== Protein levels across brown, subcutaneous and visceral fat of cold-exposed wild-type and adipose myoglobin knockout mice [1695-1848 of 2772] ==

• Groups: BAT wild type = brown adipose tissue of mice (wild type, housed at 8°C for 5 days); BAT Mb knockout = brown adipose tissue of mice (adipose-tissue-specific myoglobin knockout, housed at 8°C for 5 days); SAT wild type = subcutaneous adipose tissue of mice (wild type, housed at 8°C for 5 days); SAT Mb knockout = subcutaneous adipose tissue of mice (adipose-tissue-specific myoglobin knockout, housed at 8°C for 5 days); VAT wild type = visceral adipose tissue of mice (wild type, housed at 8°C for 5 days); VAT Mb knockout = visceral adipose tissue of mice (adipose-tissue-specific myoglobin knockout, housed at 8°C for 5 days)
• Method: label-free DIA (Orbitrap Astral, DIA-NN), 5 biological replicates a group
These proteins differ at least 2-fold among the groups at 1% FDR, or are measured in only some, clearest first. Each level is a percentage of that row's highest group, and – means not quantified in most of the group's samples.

Symbol	Accession	Description	BAT wild type	BAT Mb knockout	SAT wild type	SAT Mb knockout	VAT wild type	VAT Mb knockout
Ppp2r5b	Q6PD28	Serine/threonine-protein phosphatase 2A 56 kDa regulatory subunit beta isoform	40	32	62	71	74	100
Denr	Q9CQJ6	Density-regulated protein	100	97	23	23	30	30
G3bp1	P97855	Ras GTPase-activating protein-binding protein 1	97	100	47	48	58	47
Rpl18	P35980	Large ribosomal subunit protein eL18	96	100	42	38	40	48
Lsm12	Q9D0R8	Protein LSM12	100	86	47	43	42	43
Surf6	P70279	Surfeit locus protein 6	100	93	39	37	45	47
Tbce	Q8CIV8	Tubulin-specific chaperone E	42	44	88	100	71	72
Cwc15	Q9JHS9	Spliceosome-associated protein CWC15 homolog	99	100	37	47	56	45
Phkb	Q7TSH2	Phosphorylase b kinase regulatory subunit beta	42	37	100	92	83	90
Scaf1	Q5U4C3	Splicing factor, arginine/serine-rich 19	98	100	44	42	50	46
Maged1	Q9QYH6	Melanoma-associated antigen D1	42	40	84	93	100	88
Map3k4	O08648	Mitogen-activated protein kinase kinase kinase 4	42	46	99	100	90	93
Dab2ip	Q3UHC7	Disabled homolog 2-interacting protein	42	43	100	77	73	72
Tmem165	P52875	Putative divalent cation/proton antiporter TMEM165	35	35	66	72	95	100
Lcp1	Q61233	Plastin-2	23	22	29	39	100	92
Impdh2	P24547	Inosine-5'-monophosphate dehydrogenase 2	100	86	45	44	52	51
Pptc7	Q6NVE9	Protein phosphatase PTC7 homolog	98	100	48	41	43	37
Sbds	P70122	Ribosome maturation protein SBDS	45	47	87	89	96	100
Csnk1d	Q9DC28	Casein kinase I isoform delta	97	100	36	36	38	45
Rpl27a	P14115	Large ribosomal subunit protein uL15	100	94	44	50	39	43
Etnk1	Q9D4V0	Ethanolamine kinase 1	100	91	42	44	45	46
Tlr3	Q99MB1	Toll-like receptor 3	51	47	100	98	94	97
Mblac2	Q8BL86	Acyl-coenzyme A thioesterase MBLAC2	100	91	49	47	35	40
Ctsl	P06797	Procathepsin L	34	35	56	74	90	100
Ddx17	Q501J6	Probable ATP-dependent RNA helicase DDX17	100	98	46	42	67	58
Pus1	Q9WU56	Pseudouridylate synthase 1 homolog	83	100	48	48	45	45
Rrbp1	Q99PL5	Ribosome-binding protein 1	46	48	72	79	100	97
Trim21	Q62191	E3 ubiquitin-protein ligase TRIM21	50	41	83	84	100	81
Mt2	P02798	Metallothionein-2	11	14	21	16	90	100
Myo1f	P70248	Unconventional myosin-If	18	20	28	41	100	82
Nub1	P54729	NEDD8 ultimate buster 1	46	49	82	89	83	100
Sipa1l1	Q8C0T5	Signal-induced proliferation-associated 1-like protein 1	97	100	45	51	44	53
Rogdi	Q3TDK6	Protein rogdi homolog	40	40	100	93	78	86
Phf5a	P83870	PHD finger-like domain-containing protein 5A	93	100	42	35	43	47
Dcun1d3	Q8K0V2	DCN1-like protein 3	33	36	100	89	69	80
Pex13	Q9D0K1	Peroxisomal membrane protein PEX13	100	98	48	45	44	43
Lmbrd2	Q8C561	G-protein coupled receptor-associated protein LMBRD2	69	100	36	41	33	37
Slc30a7	Q9JKN1	Zinc transporter 7	30	33	100	68	77	90
Vps11	Q91W86	Vacuolar protein sorting-associated protein 11 homolog	50	50	100	92	90	94
Ormdl3	Q9CPZ6	ORM1-like protein 3	33	45	100	81	62	73
Taldo1	Q93092	Transaldolase	100	89	48	38	40	46
Ap2a2	P17427	AP-2 complex subunit alpha-2	49	52	100	93	82	98
Nfia	Q02780	Nuclear factor 1 A-type	100	85	36	44	40	45
Nelfe	P19426	Negative elongation factor E	100	99	38	35	59	43
Reep6	Q9JM62	Receptor expression-enhancing protein 6	90	100	25	32	77	65
Nt5c	Q9JM14	5'(3')-deoxyribonucleotidase, cytosolic type	42	44	89	100	95	94
Camk2g	Q923T9	Calcium/calmodulin-dependent protein kinase type II subunit gamma	43	43	100	85	86	79
Fbxo22	Q78JE5	F-box only protein 22	49	50	87	84	100	95
Mical1	Q8VDP3	[F-actin]-monooxygenase MICAL1	45	42	89	100	99	91
Slc20a2	Q80UP8	Sodium-dependent phosphate transporter 2	85	100	36	57	23	16
Tbc1d20	Q9D9I4	TBC1 domain family member 20	100	82	40	40	45	42
Sec11c	Q9D8V7	Signal peptidase complex catalytic subunit SEC11C	34	33	80	100	76	80
Lpin1	Q91ZP3	Phosphatidate phosphatase LPIN1	95	100	46	53	42	43
Sumo3	Q9Z172	Small ubiquitin-related modifier 3	40	53	92	71	100	88
Mogat1	Q91ZV4	2-acylglycerol O-acyltransferase 1	33	31	100	71	59	66
Slc35a2	Q9R0M8	UDP-galactose translocator	33	51	94	92	92	100
Myorg	Q69ZQ1	Myogenesis-regulating glycosidase	45	40	100	90	68	75
Alox12	P39655	Polyunsaturated fatty acid lipoxygenase ALOX12	80	100	40	37	37	33
Serinc1	Q9QZI8	Serine incorporator 1	100	96	40	46	37	40
Ap1g2	O88512	AP-1 complex subunit gamma-like 2	98	100	40	47	51	66
Adam9	Q61072	Disintegrin and metalloproteinase domain-containing protein 9	47	49	80	76	97	100
Ocrl	Q6NVF0	Inositol polyphosphate 5-phosphatase OCRL	55	48	100	98	91	91
Armh3	Q6PD19	Armadillo-like helical domain-containing protein 3	46	46	100	92	87	83
Sema7a	Q9QUR8	Semaphorin-7A	100	94	41	47	47	47
Camk1	Q91YS8	Calcium/calmodulin-dependent protein kinase type 1	45	45	78	82	100	90
Cdc42ep4	Q9JM96	Cdc42 effector protein 4	38	40	92	100	80	82
Micall1	Q8BGT6	MICAL-like protein 1	96	100	49	51	32	36
Arhgef15	Q5FWH6	Rho guanine nucleotide exchange factor 15	100	93	63	49	44	44
Kifc3	O35231	Kinesin-like protein KIFC3	97	100	34	43	37	43
Cryz	P47199	Quinone oxidoreductase	100	88	44	52	45	47
Rpl22l1	Q9D7S7	Ribosomal protein eL22-like 1	80	100	35	38	66	53
Ppp1r11	Q8K1L5	E3 ubiquitin-protein ligase PPP1R11	97	100	26	27	45	55
Dpm1	O70152	Dolichol-phosphate mannosyltransferase subunit 1	49	49	100	88	89	95
Ubtd1	Q91WB7	Ubiquitin domain-containing protein 1	49	44	88	87	100	100
Stk4	Q9JI11	Serine/threonine-protein kinase 4	33	39	72	69	100	100
Qprt	Q91X91	Nicotinate-nucleotide pyrophosphorylase [carboxylating]	20	18	50	100	70	52
Aldh3b1	Q80VQ0	Aldehyde dehydrogenase family 3 member B1	42	44	83	79	100	94
Nme7	Q9QXL8	Nucleoside diphosphate kinase homolog 7	44	54	97	100	98	90
Gmip	Q6PGG2	GEM-interacting protein	29	28	40	46	100	87
Ptrhd1	D3Z4S3	Putative peptidyl-tRNA hydrolase PTRHD1	85	100	37	43	49	36
Cpeb3	Q7TN99	Cytoplasmic polyadenylation element-binding protein 3	100	84	53	53	32	40
Cdkn2aip	Q8BI72	CDKN2A-interacting protein	100	94	46	49	52	49
Rad50	P70388	DNA repair protein RAD50	45	56	91	100	98	99
Slc25a3	Q8VEM8	Solute carrier family 25 member 3	100	96	57	46	42	50
Aldh3b2	E9Q3E1	Aldehyde dehydrogenase family 3 member B2	38	40	83	66	100	79
Nln	Q91YP2	Neurolysin, mitochondrial	49	53	86	100	84	95
Carhsp1	Q9CR86	Calcium-regulated heat stable protein 1	100	89	41	40	42	43
Thnsl2	Q80W22	Threonine synthase-like 2	42	44	100	95	92	88
Tgfbi	P82198	Transforming growth factor-beta-induced protein ig-h3	41	33	100	82	47	52
Rps8	P62242	Small ribosomal subunit protein eS8	100	92	43	46	42	49
Lpp	Q8BFW7	Lipoma-preferred partner homolog	51	46	100	99	80	90
Mettl9	Q9EPL4	Protein-L-histidine N-pros-methyltransferase	40	41	100	91	63	74
Rps6kb1	Q8BSK8	Ribosomal protein S6 kinase beta-1	40	41	100	87	82	86
Myo1e	E9Q634	Unconventional myosin-Ie	19	18	20	31	96	100
Dhrs7	Q9CXR1	Dehydrogenase/reductase SDR family member 7	100	93	50	49	41	45
Mpeg1	A1L314	Macrophage-expressed gene 1 protein	20	21	23	26	86	100
Uap1	Q91YN5	UDP-N-acetylhexosamine pyrophosphorylase	41	42	100	99	97	80
Ccdc6	D3YZP9	Coiled-coil domain-containing protein 6	54	50	82	98	100	99
Ubac1	Q8VDI7	Ubiquitin-associated domain-containing protein 1	100	94	50	44	44	40
Adissp	Q9D1K7	Adipose-secreted signaling protein	93	100	47	33	45	37
Exoc6	Q8R313	Exocyst complex component 6	52	37	100	82	72	80
Steap4	Q923B6	Metalloreductase STEAP4	36	38	100	73	76	77
Arfrp1	Q8BXL7	ADP-ribosylation factor-related protein 1	94	100	29	35	35	47
Fyttd1	Q91Z49	UAP56-interacting factor	78	100	37	25	33	33
Nop2	Q922K7	28S rRNA (cytosine-C(5))-methyltransferase	94	100	40	35	50	48
Tkfc	Q8VC30	Triokinase/FMN cyclase	33	37	85	100	98	85
Ppm1k	Q8BXN7	Protein phosphatase Mn(2+)-dependent 1K	100	83	54	48	34	30
Fxr1	Q61584	RNA-binding protein FXR1	100	100	59	55	55	49
Ciao2a	Q9DCL2	Cytosolic iron-sulfur assembly component 2A	77	100	47	35	40	33
Pomgnt1	Q91X88	Protein O-linked-mannose beta-1,2-N-acetylglucosaminyltransferase 1	91	100	57	54	36	50
Caskin2	Q8VHK1	Caskin-2	93	100	58	53	49	45
Btnl9	Q8BJE2	Butyrophilin-like protein 9	100	91	53	55	43	37
Grb10	Q60760	Growth factor receptor-bound protein 10	47	38	100	88	91	88
Lrch1	P62046	Leucine-rich repeat and calponin homology domain-containing protein 1	48	50	100	92	85	87
Myl9	Q9CQ19	Myosin regulatory light polypeptide 9	100	81	26	31	40	23
Fmo2	Q8K2I3	Dimethylaniline monooxygenase [N-oxide-forming] 2	28	26	44	40	71	100
Tns1	E9Q0S6	Tensin-1	46	46	100	87	84	75
H2-Aa	P14438	H-2 class II histocompatibility antigen, A-U alpha chain	32	35	59	55	92	100
Rigi	Q6Q899	Antiviral innate immune response receptor RIG-I	49	52	100	88	82	83
Sart1	Q9Z315	U4/U6.U5 tri-snRNP-associated protein 1	100	97	46	47	62	62
Metap2	O08663	Methionine aminopeptidase 2	100	86	48	50	50	47
Bcl10	Q9Z0H7	B-cell lymphoma/leukemia 10	37	42	74	81	76	100
Fmr1	P35922	Fragile X messenger ribonucleoprotein 1	33	34	86	100	76	70
She	Q8BSD5	SH2 domain-containing adapter protein E	90	100	43	51	54	36
Dek	Q7TNV0	Protein DEK	100	86	43	40	71	62
Procr	Q64695	Endothelial protein C receptor	26	30	96	100	74	56
Ttyh2	Q3TH73	Protein tweety homolog 2	38	34	92	81	100	100
Aida	Q8C4Q6	Axin interactor, dorsalization-associated protein	43	42	98	100	87	89
Flna	Q8BTM8	Filamin-A	48	45	84	86	100	98
Tcaf2	Q921K8	TRPM8 channel-associated factor 2	48	48	98	100	98	100
Rab6b	P61294	Ras-related protein Rab-6B	77	100	34	35	46	41
Cnpy2	Q9QXT0	Protein canopy homolog 2	79	100	27	33	49	28
Pctp	P53808	Phosphatidylcholine transfer protein	100	77	37	31	36	38
Srm	Q64674	Spermidine synthase	49	52	94	99	92	100
Zc3h15	Q3TIV5	Zinc finger CCCH domain-containing protein 15	100	91	36	40	55	49
Sh3pxd2b	A2AAY5	SH3 and PX domain-containing protein 2B	39	38	56	92	97	100
Pdxdc1	Q99K01	Pyridoxal-dependent decarboxylase domain-containing protein 1	51	48	100	93	99	97
Ahsa1	Q8BK64	Activator of 90 kDa heat shock protein ATPase homolog 1	88	100	47	50	60	52
Scrn2	Q8VCA8	Secernin-2	92	100	49	55	43	37
Papln	Q9EPX2	Papilin	100	90	43	45	48	41
Gucy1a1	Q9ERL9	Guanylate cyclase soluble subunit alpha-1	46	48	100	90	78	87
Sh3bgrl2	Q8BG73	SH3 domain-binding glutamic acid-rich-like protein 2	94	100	27	33	31	34
Dnm3	Q8BZ98	Dynamin-3	48	43	82	100	84	89
Prkdc	P97313	DNA-dependent protein kinase catalytic subunit	47	45	100	98	77	98
Engase	Q8BX80	Cytosolic endo-beta-N-acetylglucosaminidase	52	50	100	98	92	87
Flot2	Q60634	Flotillin-2	45	45	100	88	66	77
Klhdc7a	A2APT9	Kelch domain-containing protein 7A	88	100	56	59	44	47
Qtrt2	B8ZXI1	Queuine tRNA-ribosyltransferase accessory subunit 2	98	100	40	45	54	47
Hmox2	O70252	Heme oxygenase 2	100	98	46	53	49	52
Rp2	Q9EPK2	Protein XRP2	48	45	100	90	75	92
Eif5b	Q05D44	Eukaryotic translation initiation factor 5B	97	100	50	51	57	59
Mfsd5	Q921Y4	Molybdate-anion transporter	39	44	82	81	92	100
Sp100	O35892	Nuclear autoantigen Sp-100	91	100	52	45	48	37
Dtx2	Q8R3P2	Probable E3 ubiquitin-protein ligase DTX2	42	47	81	92	90	100